**Proteome of human A549 cells transfected with ADRM1-based Prote-a-Tac degrader constructs or control constructs**

Prote-a-Tac is a targeted protein degradation approach that fuses a proteasomal ubiquitin receptor, here ADRM1 (Rpn13), to an antibody fragment. Once built into the 26S proteasome, the fusion is meant to deliver the antibody's target for degradation without needing ubiquitination. A549 lung adenocarcinoma cells were transfected with the active construct, a single-chain antibody fragment (scFv) against the transcription factor c-Fos fused to ADRM1, or with one of two controls. The first control fuses ADRM1 to an scFv against the HA epitope tag, which has no target in these cells. The second expresses ADRM1 and the anti-c-Fos scFv as separate, unfused proteins, each carrying an HTB tag.

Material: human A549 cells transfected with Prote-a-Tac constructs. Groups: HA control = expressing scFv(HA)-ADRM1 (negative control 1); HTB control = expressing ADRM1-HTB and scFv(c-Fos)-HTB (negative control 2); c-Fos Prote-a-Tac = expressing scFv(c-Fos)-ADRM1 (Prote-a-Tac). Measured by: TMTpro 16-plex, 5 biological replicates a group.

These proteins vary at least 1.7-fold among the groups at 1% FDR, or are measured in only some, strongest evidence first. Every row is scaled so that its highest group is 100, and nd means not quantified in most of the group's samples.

  OAS2 (2'-5'-oligoadenylate synthase 2) [HA control = 100, HTB control = 44, c-Fos Prote-a-Tac = 59]
  ADRM1 (Proteasomal ubiquitin receptor ADRM1) [HA control = 48, HTB control = 100, c-Fos Prote-a-Tac = 73]
  UBA7 (Ubiquitin-like modifier-activating enzyme 7) [HA control = 100, HTB control = 46, c-Fos Prote-a-Tac = 62]
  DOCK8 (Dedicator of cytokinesis protein 8) [HA control = 100, HTB control = 52, c-Fos Prote-a-Tac = 66]
  IFIT2 (Interferon-induced protein with tetratricopeptide repeats 2) [HA control = 100, HTB control = 53, c-Fos Prote-a-Tac = 71]
  MX1 (Interferon-induced GTP-binding protein Mx1) [HA control = 100, HTB control = 53, c-Fos Prote-a-Tac = 68]
  IFIT3 (Interferon-induced protein with tetratricopeptide repeats 3) [HA control = 100, HTB control = 55, c-Fos Prote-a-Tac = 70]
  TRIM22 (E3 ubiquitin-protein ligase TRIM22) [HA control = 100, HTB control = 57, c-Fos Prote-a-Tac = 69]
  MX2 (Interferon-induced GTP-binding protein Mx2) [HA control = 100, HTB control = 51, c-Fos Prote-a-Tac = 48]

Interferon-stimulated proteins (OAS2, MX1, MX2, IFIT2, IFIT3, TRIM22, UBA7) are highest in cells given the anti-HA scFv–ADRM1 control and lower in both other groups. This pattern more likely reflects an innate response to transfected DNA that varied between transfections than an effect of the construct itself. ADRM1 is highest in cells expressing the ADRM1-HTB fusion, which is consistent with exogenous ADRM1 adding to the endogenous protein.